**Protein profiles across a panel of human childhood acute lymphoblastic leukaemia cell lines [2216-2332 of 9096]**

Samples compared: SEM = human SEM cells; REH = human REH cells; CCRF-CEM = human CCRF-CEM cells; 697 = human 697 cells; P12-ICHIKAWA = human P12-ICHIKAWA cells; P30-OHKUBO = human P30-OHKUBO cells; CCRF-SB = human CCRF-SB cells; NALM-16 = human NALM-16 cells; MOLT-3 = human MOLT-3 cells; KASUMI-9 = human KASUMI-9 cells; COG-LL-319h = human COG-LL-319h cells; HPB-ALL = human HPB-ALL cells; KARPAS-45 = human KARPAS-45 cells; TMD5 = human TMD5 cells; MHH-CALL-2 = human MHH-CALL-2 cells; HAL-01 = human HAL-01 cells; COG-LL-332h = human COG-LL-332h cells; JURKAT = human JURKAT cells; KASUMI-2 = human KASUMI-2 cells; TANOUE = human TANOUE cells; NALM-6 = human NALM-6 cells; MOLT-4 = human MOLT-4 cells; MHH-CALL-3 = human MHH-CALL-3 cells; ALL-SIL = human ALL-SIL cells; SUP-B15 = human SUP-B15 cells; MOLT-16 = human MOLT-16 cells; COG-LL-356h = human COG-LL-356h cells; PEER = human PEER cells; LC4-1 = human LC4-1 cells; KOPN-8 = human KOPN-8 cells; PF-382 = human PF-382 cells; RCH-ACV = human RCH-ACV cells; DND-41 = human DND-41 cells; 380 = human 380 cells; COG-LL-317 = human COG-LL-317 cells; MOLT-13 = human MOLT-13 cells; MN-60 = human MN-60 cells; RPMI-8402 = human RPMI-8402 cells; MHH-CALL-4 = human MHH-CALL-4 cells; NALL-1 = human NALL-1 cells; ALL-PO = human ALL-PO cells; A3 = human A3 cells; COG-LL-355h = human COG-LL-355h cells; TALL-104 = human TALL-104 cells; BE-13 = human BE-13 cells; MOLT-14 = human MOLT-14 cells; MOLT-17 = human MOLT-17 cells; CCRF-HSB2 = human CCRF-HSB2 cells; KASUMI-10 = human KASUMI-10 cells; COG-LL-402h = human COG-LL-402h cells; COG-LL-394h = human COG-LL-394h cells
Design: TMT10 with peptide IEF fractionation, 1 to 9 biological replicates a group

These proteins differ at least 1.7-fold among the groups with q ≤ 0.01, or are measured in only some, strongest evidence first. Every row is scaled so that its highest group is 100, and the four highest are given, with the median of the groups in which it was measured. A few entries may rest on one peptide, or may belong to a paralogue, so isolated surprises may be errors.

| symbol | protein | levels |
| --- | --- | --- |
| POF1B | Protein POF1B | MOLT-16 (100), TANOUE (95), CCRF-CEM (84), P12-ICHIKAWA (82), median of 51 (14) |
| CERS6 | Ceramide synthase 6 | NALL-1 (100), COG-LL-394h (85), P30-OHKUBO (84), 697 (83), median of 51 (64) |
| SLC12A7 | Solute carrier family 12 member 7 | SUP-B15 (100), A3 (100), COG-LL-394h (96), REH (83), median of 51 (55) |
| RCC1L | RCC1-like G exchanging factor-like protein | CCRF-SB (100), MN-60 (99), COG-LL-356h (98), PEER (91), median of 51 (63) |
| MSANTD3-TMEFF1 | MSANTD3-TMEFF1 readthrough | 697 (100), KARPAS-45 (66), P30-OHKUBO (60), COG-LL-402h (59), median of 39 (29) |
| METTL2B | tRNA N(3)-cytidine methyltransferase METTL2B | A3 (100), TANOUE (98), SEM (92), JURKAT (86), median of 51 (55) |
| TSNARE1 | t-SNARE domain containing 1 | ALL-SIL (100), TANOUE (89), MN-60 (74), DND-41 (73), median of 51 (42) |
| NCR3LG1 | Natural cytotoxicity triggering receptor 3 ligand 1 | MN-60 (100), HPB-ALL (83), MOLT-4 (83), PF-382 (80), median of 51 (23) |
| PCGF5 | Polycomb group RING finger protein 5 | HPB-ALL (100), DND-41 (88), P12-ICHIKAWA (73), NALL-1 (70), median of 51 (54) |
| ADK | Adenosine kinase | KASUMI-10 (100), MHH-CALL-3 (83), TMD5 (82), MHH-CALL-4 (79), median of 51 (57) |
| FKBP7 | Peptidyl-prolyl cis-trans isomerase FKBP7 | SEM (100), TANOUE (83), KASUMI-9 (75), ALL-PO (72), median of 51 (45) |
| SELENOW | selenoprotein W | COG-LL-332h (100), COG-LL-317 (97), COG-LL-394h (74), TALL-104 (55), median of 49 (7) |
| NUP210 | Nuclear pore membrane glycoprotein 210 | 697 (100), TALL-104 (96), KASUMI-10 (96), COG-LL-394h (95), median of 51 (81) |
| WBP1L | WW domain binding protein 1-like | COG-LL-394h (100), COG-LL-355h (67), KARPAS-45 (45), MHH-CALL-4 (35), median of 50 (13) |
| SNU13 | NHP2-like protein 1 | KARPAS-45 (100), PF-382 (39), JURKAT (34), MOLT-4 (20), median of 50 (9) |
| JDP2 | Jun dimerization protein 2 | TANOUE (100), NALM-6 (78), MHH-CALL-3 (78), NALL-1 (64), median of 50 (29) |
| PPM1F | Protein phosphatase 1F | ALL-PO (100), COG-LL-394h (95), SUP-B15 (94), NALL-1 (85), median of 51 (37) |
| SLC35E3 | Solute carrier family 35 member E3 | SUP-B15 (100), COG-LL-355h (59), TMD5 (54), MHH-CALL-4 (49), median of 47 (16) |
| RIPK1 | Receptor-interacting serine/threonine-protein kinase 1 | COG-LL-394h (100), TALL-104 (74), BE-13 (69), PEER (69), median of 51 (47) |
| PRF1 | Perforin-1 | TALL-104 (100), MOLT-16 (70), MOLT-17 (41), COG-LL-332h (38), median of 47 (7) |
| IQSEC2 | IQ motif and Sec7 domain ArfGEF 2 | COG-LL-355h (100), MHH-CALL-4 (79), SUP-B15 (60), COG-LL-394h (53), median of 51 (23) |
| BRI3BP | BRI3-binding protein | MN-60 (100), KASUMI-10 (63), COG-LL-394h (54), TMD5 (43), median of 51 (31) |
| CRK | Adapter molecule crk | TANOUE (100), REH (92), MN-60 (87), TMD5 (83), median of 51 (54) |
| ELL3 | RNA polymerase II elongation factor ELL3 | MN-60 (100), COG-LL-319h (83), KASUMI-10 (72), MHH-CALL-3 (60), median of 51 (21) |
| MGAT3 | Beta-1,4-mannosyl-glycoprotein 4-beta-N-acetylglucosaminyltransferase | CCRF-SB (100), COG-LL-356h (84), COG-LL-332h (71), MN-60 (62), median of 45 (14) |
| RCSD1 | CapZ-interacting protein | 380 (100), MHH-CALL-3 (94), KOPN-8 (93), COG-LL-355h (92), median of 51 (42) |
| ITGB5 | Integrin beta-5 | SEM (100), CCRF-SB (30), MOLT-16 (29), TMD5 (26), median of 51 (15) |
| MGA | MAX gene-associated protein | MOLT-4 (100), REH (94), MOLT-3 (92), TANOUE (90), median of 51 (71) |
| ATP1A1 | Sodium/potassium-transporting ATPase subunit alpha-1 | TALL-104 (100), CCRF-SB (96), COG-LL-356h (96), NALL-1 (83), median of 51 (56) |
| CD248 | Endosialin | SEM (100), RCH-ACV (86), COG-LL-402h (71), REH (55), median of 51 (20) |
| RBMS2 | RNA binding motif single stranded interacting protein 2 | BE-13 (100), MOLT-14 (75), RPMI-8402 (75), PEER (71), median of 51 (35) |
| RFX3 | Transcription factor RFX3 | 697 (100), MOLT-14 (92), REH (85), 380 (84), median of 51 (58) |
| FADS2 | Acyl-CoA 6-desaturase | P12-ICHIKAWA (100), BE-13 (83), RPMI-8402 (83), MOLT-13 (77), median of 51 (39) |
| GTF2I | general transcription factor IIi | KASUMI-9 (100), COG-LL-319h (77), LC4-1 (73), ALL-SIL (65), median of 45 (24) |
| SHANK3 | SH3 and multiple ankyrin repeat domains 3 | COG-LL-355h (100), NALL-1 (98), SUP-B15 (80), RPMI-8402 (76), median of 49 (19) |
| HIVEP2 | Transcription factor HIVEP2 | SUP-B15 (100), NALM-16 (80), COG-LL-319h (72), NALL-1 (71), median of 51 (47) |
| ZNF649 | zinc finger protein 649 | DND-41 (100), MOLT-3 (98), P30-OHKUBO (94), 697 (93), median of 51 (50) |
| DAAM1 | Disheveled-associated activator of morphogenesis 1 | MHH-CALL-2 (100), KOPN-8 (93), LC4-1 (91), KASUMI-9 (89), median of 51 (40) |
| PRR36 | Proline-rich protein 36 | KARPAS-45 (100), PF-382 (98), LC4-1 (91), MOLT-14 (88), median of 46 (26) |
| UBE2J1 | Ubiquitin-conjugating enzyme E2 J1 | KASUMI-9 (100), TANOUE (86), COG-LL-402h (85), P30-OHKUBO (83), median of 51 (51) |
| NAMPT | Nicotinamide phosphoribosyltransferase | COG-LL-356h (100), CCRF-SB (91), TANOUE (71), MN-60 (61), median of 51 (40) |
| GOLM1 | Golgi membrane protein 1 | SEM (100), 697 (93), HAL-01 (88), A3 (78), median of 51 (31) |
| ATPAF1 | ATP synthase mitochondrial F1 complex assembly factor 1 | RPMI-8402 (100), MOLT-4 (78), COG-LL-332h (77), CCRF-SB (76), median of 51 (55) |
| ARHGAP22 | Rho GTPase-activating protein 22 | NALL-1 (100), SUP-B15 (96), HAL-01 (64), NALM-16 (21), median of 45 (6) |
| HDHD5 | Haloacid dehalogenase-like hydrolase domain-containing 5 | MN-60 (100), ALL-PO (84), BE-13 (78), TMD5 (77), median of 51 (52) |
| CASK | calcium/calmodulin dependent serine protein kinase | TANOUE (100), KASUMI-10 (68), CCRF-SB (62), TALL-104 (59), median of 51 (36) |
| FLT4 | Vascular endothelial growth factor receptor 3 | ALL-PO (100), NALL-1 (88), MHH-CALL-2 (68), TMD5 (67), median of 42 (12) |
| ZNF280C | Zinc finger protein 280C | 697 (100), MN-60 (75), HPB-ALL (73), KASUMI-10 (70), median of 51 (52) |
| CNPY4 | Protein canopy homolog 4 | TALL-104 (100), PEER (87), BE-13 (76), COG-LL-394h (71), median of 51 (46) |
| REPIN1 | DNA-binding protein REPIN1 | TANOUE (100), DND-41 (94), RPMI-8402 (63), MHH-CALL-4 (52), median of 51 (39) |
| INF2 | Inverted formin-2 | COG-LL-394h (100), TANOUE (78), ALL-SIL (70), ALL-PO (69), median of 51 (49) |
| MTSS2 | MTSS I-BAR domain containing 2 | KASUMI-9 (100), HPB-ALL (100), P30-OHKUBO (99), LC4-1 (85), median of 51 (36) |
| ERGIC1 | Endoplasmic reticulum-Golgi intermediate compartment protein 1 | P30-OHKUBO (100), KASUMI-9 (99), COG-LL-355h (84), KASUMI-10 (83), median of 51 (47) |
| ADPRH | ADP-ribosylhydrolase ARH1 | COG-LL-356h (100), CCRF-SB (100), KASUMI-10 (69), TANOUE (40), median of 49 (11) |
| CTNNAL1 | Alpha-catulin | 697 (100), MHH-CALL-3 (74), RCH-ACV (64), REH (61), median of 51 (38) |
| TNFRSF14 | Tumor necrosis factor receptor superfamily member 14 | COG-LL-355h (100), COG-LL-356h (67), CCRF-SB (57), 380 (56), median of 49 (21) |
| STS | steroid sulfatase | MN-60 (100), COG-LL-394h (99), KASUMI-10 (64), TANOUE (61), median of 51 (20) |
| RAP2A | Ras-related protein Rap-2a | TALL-104 (100), KASUMI-10 (47), CCRF-HSB2 (43), DND-41 (38), median of 51 (22) |
| ZNF518A | Zinc finger protein 518A | REH (100), COG-LL-402h (85), RPMI-8402 (79), NALM-6 (78), median of 51 (58) |
| HGFAC | HGF activator | COG-LL-355h (100), COG-LL-317 (91), COG-LL-402h (90), COG-LL-394h (67), median of 51 (22) |
| SNX17 | Sorting nexin-17 | TALL-104 (100), KASUMI-2 (70), KASUMI-10 (62), MOLT-17 (60), median of 51 (43) |
| PLEK | Pleckstrin | COG-LL-356h (100), CCRF-SB (92), HPB-ALL (52), COG-LL-355h (38), median of 51 (13) |
| RHOQ | Rho-related GTP-binding protein RhoQ | MN-60 (100), COG-LL-356h (96), CCRF-SB (79), SEM (74), median of 50 (29) |
| FAM133B | Protein FAM133B | JURKAT (100), PEER (62), BE-13 (48), MOLT-3 (46), median of 51 (30) |
| ABRAXAS1 | BRCA1-A complex subunit Abraxas 1 | KASUMI-10 (100), TMD5 (98), COG-LL-402h (94), MN-60 (92), median of 51 (64) |
| ARHGAP27 | Rho GTPase activating protein 27 | RPMI-8402 (100), TALL-104 (64), COG-LL-394h (51), NALL-1 (50), median of 51 (20) |
| NQO1 | NAD(P)H dehydrogenase [quinone] 1 | CCRF-CEM (100), KASUMI-2 (87), KOPN-8 (71), BE-13 (70), median of 51 (21) |
| PLXNB1 | Plexin-B1 | KASUMI-10 (100), RCH-ACV (93), NALM-16 (92), KASUMI-9 (90), median of 51 (46) |
| ASMTL | Probable bifunctional dTTP/UTP pyrophosphatase/methyltransferase protein | KASUMI-10 (100), CCRF-SB (72), COG-LL-394h (65), HPB-ALL (61), median of 51 (40) |
| EVI5 | Ecotropic viral integration site 5 protein homolog | ALL-PO (100), NALM-16 (96), KASUMI-10 (95), COG-LL-355h (94), median of 51 (42) |
| SLC4A2 | Anion exchange protein 2 | TALL-104 (100), COG-LL-355h (91), MHH-CALL-4 (74), TANOUE (73), median of 51 (42) |
| FABP3 | fatty acid binding protein 3 | CCRF-SB (100), COG-LL-394h (69), COG-LL-356h (67), COG-LL-355h (56), median of 41 (8) |
| C1orf21 | Uncharacterized protein C1orf21 | SUP-B15 (100), RPMI-8402 (90), NALL-1 (85), REH (80), median of 51 (47) |
| TSC22D3 | TSC22 domain family protein 3 | CCRF-SB (100), SUP-B15 (98), KASUMI-2 (95), COG-LL-356h (89), median of 48 (35) |
| ECHDC1 | Ethylmalonyl-CoA decarboxylase | KASUMI-10 (100), MOLT-4 (94), COG-LL-394h (90), PEER (89), median of 51 (71) |
| CLIC1 | Chloride intracellular channel protein 1 | TALL-104 (100), KOPN-8 (69), COG-LL-355h (69), LC4-1 (63), median of 51 (42) |
| PAGE5 | P antigen family member 5 | KARPAS-45 (100), PEER (92), CCRF-CEM (57), COG-LL-317 (55), median of 51 (9) |
| NAGK | N-acetyl-D-glucosamine kinase | COG-LL-355h (100), KASUMI-10 (83), COG-LL-394h (75), COG-LL-356h (73), median of 51 (43) |
| EMB | Embigin | COG-LL-319h (100), TALL-104 (95), COG-LL-402h (76), MHH-CALL-3 (75), median of 51 (46) |
| ABI1 | Abl interactor 1 | COG-LL-355h (100), 380 (98), COG-LL-394h (94), MHH-CALL-4 (87), median of 51 (58) |
| SLC12A4 | Solute carrier family 12 member 4 | COG-LL-394h (100), TALL-104 (79), COG-LL-356h (74), COG-LL-317 (67), median of 51 (44) |
| CYSTM1 | Cysteine-rich and transmembrane domain-containing protein 1 | CCRF-SB (100), COG-LL-356h (61), CCRF-HSB2 (52), MOLT-3 (52), median of 51 (24) |
| ZNF618 | zinc finger protein 618 | MHH-CALL-3 (100), NALM-6 (64), COG-LL-402h (62), REH (57), median of 49 (29) |
| BBS7 | BBSome complex member BBS7 | MOLT-3 (100), RPMI-8402 (94), A3 (88), MOLT-14 (83), median of 51 (42) |
| RAB27B | Ras-related protein Rab-27B | MOLT-13 (100), P12-ICHIKAWA (44), MOLT-14 (35), CCRF-HSB2 (28), median of 43 (7) |
| KLHL36 | Kelch-like protein 36 | COG-LL-355h (100), COG-LL-394h (58), TALL-104 (58), LC4-1 (54), median of 51 (33) |
| IL9R | Interleukin-9 receptor | TALL-104 (100), MOLT-16 (93), COG-LL-332h (87), P12-ICHIKAWA (79), median of 40 (19) |
| GBA1 | Lysosomal acid glucosylceramidase | COG-LL-394h (100), COG-LL-355h (93), NALM-16 (79), TMD5 (78), median of 51 (50) |
| PBLD | Phenazine biosynthesis-like domain-containing protein | COG-LL-402h (100), COG-LL-394h (93), MHH-CALL-3 (82), COG-LL-319h (73), median of 51 (32) |
| NKRF | NF-kappa-B-repressing factor | ALL-PO (100), KASUMI-10 (88), TANOUE (82), P12-ICHIKAWA (79), median of 51 (63) |
| C9orf78 | Splicing factor C9orf78 | CCRF-HSB2 (100), JURKAT (83), COG-LL-332h (80), A3 (77), median of 51 (40) |
| DNM2 | Dynamin-2 | COG-LL-355h (100), TALL-104 (84), COG-LL-394h (76), SEM (69), median of 51 (44) |
| TPK1 | thiamin pyrophosphokinase 1 | TALL-104 (100), CCRF-SB (86), COG-LL-356h (86), KASUMI-10 (52), median of 51 (26) |
| TMED8 | Protein TMED8 | MN-60 (100), COG-LL-317 (96), CCRF-CEM (86), CCRF-HSB2 (84), median of 51 (52) |
| JPH1 | Junctophilin-1 | ALL-SIL (100), HAL-01 (65), 697 (60), MOLT-4 (45), median of 51 (18) |
| ACTN4 | Alpha-actinin-4 | TALL-104 (100), SUP-B15 (58), TMD5 (51), COG-LL-394h (51), median of 51 (37) |
| ULBP2 | UL16-binding protein 2 | A3 (100), JURKAT (96), NALM-16 (72), NALM-6 (68), median of 47 (21) |
| ZNF555 | Zinc finger protein 555 | REH (100), KASUMI-9 (86), COG-LL-355h (82), ALL-PO (81), median of 51 (51) |
| LDAH | Lipid droplet-associated hydrolase | BE-13 (100), KASUMI-10 (95), 697 (93), COG-LL-355h (92), median of 51 (72) |
| CRYL1 | Lambda-crystallin homolog | COG-LL-394h (100), TMD5 (57), COG-LL-355h (56), KARPAS-45 (50), median of 51 (31) |
| HHIP | Hedgehog-interacting protein | COG-LL-317 (100), MOLT-17 (39), JURKAT (29), CCRF-CEM (25), median of 40 (6) |
| BAK1 | Bcl-2 homologous antagonist/killer | TALL-104 (100), PEER (60), COG-LL-356h (59), MOLT-4 (57), median of 51 (45) |
| COL2A1 | Collagen alpha-1(II) chain | COG-LL-317 (100), COG-LL-402h (35), BE-13 (27), KASUMI-10 (25), median of 47 (7) |
| PEAK1 | Inactive tyrosine-protein kinase PEAK1 | MHH-CALL-4 (100), MHH-CALL-2 (70), KARPAS-45 (67), TALL-104 (66), median of 51 (47) |
| ANKRD10 | ankyrin repeat domain 10 | HPB-ALL (100), JURKAT (74), COG-LL-319h (65), REH (59), median of 51 (42) |
| ATP11C | ATPase phospholipid transporting 11C | TMD5 (100), ALL-PO (87), KASUMI-10 (86), HAL-01 (71), median of 47 (51) |
| CHEK2 | Serine/threonine-protein kinase Chk2 | ALL-PO (100), TANOUE (85), REH (76), PEER (67), median of 51 (51) |
| ELFN2 | Protein phosphatase 1 regulatory subunit 29 | SUP-B15 (100), MHH-CALL-4 (100), MHH-CALL-2 (98), NALL-1 (77), median of 51 (20) |
| CRELD2 | Protein disulfide isomerase CRELD2 | TALL-104 (100), SUP-B15 (66), TANOUE (66), KASUMI-2 (64), median of 51 (34) |
| TTC38 | Tetratricopeptide repeat protein 38 | CCRF-CEM (100), MOLT-17 (96), PEER (88), BE-13 (87), median of 51 (33) |
| JUNB | Transcription factor JunB | COG-LL-356h (100), CCRF-SB (82), SEM (53), NALL-1 (49), median of 51 (33) |
| SSX2IP | Afadin- and alpha-actinin-binding protein | HPB-ALL (100), TANOUE (88), KARPAS-45 (78), MOLT-4 (63), median of 51 (38) |
| CCDC88C | Protein Daple | TALL-104 (100), TANOUE (91), A3 (83), CCRF-HSB2 (78), median of 51 (50) |
| ZNF506 | Zinc finger protein 506 | KASUMI-10 (100), COG-LL-394h (92), MOLT-13 (90), MOLT-14 (86), median of 51 (52) |
| CRYZ | Quinone oxidoreductase | CCRF-SB (100), COG-LL-356h (81), TALL-104 (69), MN-60 (63), median of 51 (45) |
| CD8B | T-cell surface glycoprotein CD8 beta chain | COG-LL-317 (100), KARPAS-45 (73), HPB-ALL (73), MHH-CALL-2 (15), median of 24 (7) |
| ADAM10 | Disintegrin and metalloproteinase domain-containing protein 10 | KASUMI-10 (100), TALL-104 (92), COG-LL-402h (89), COG-LL-394h (84), median of 51 (51) |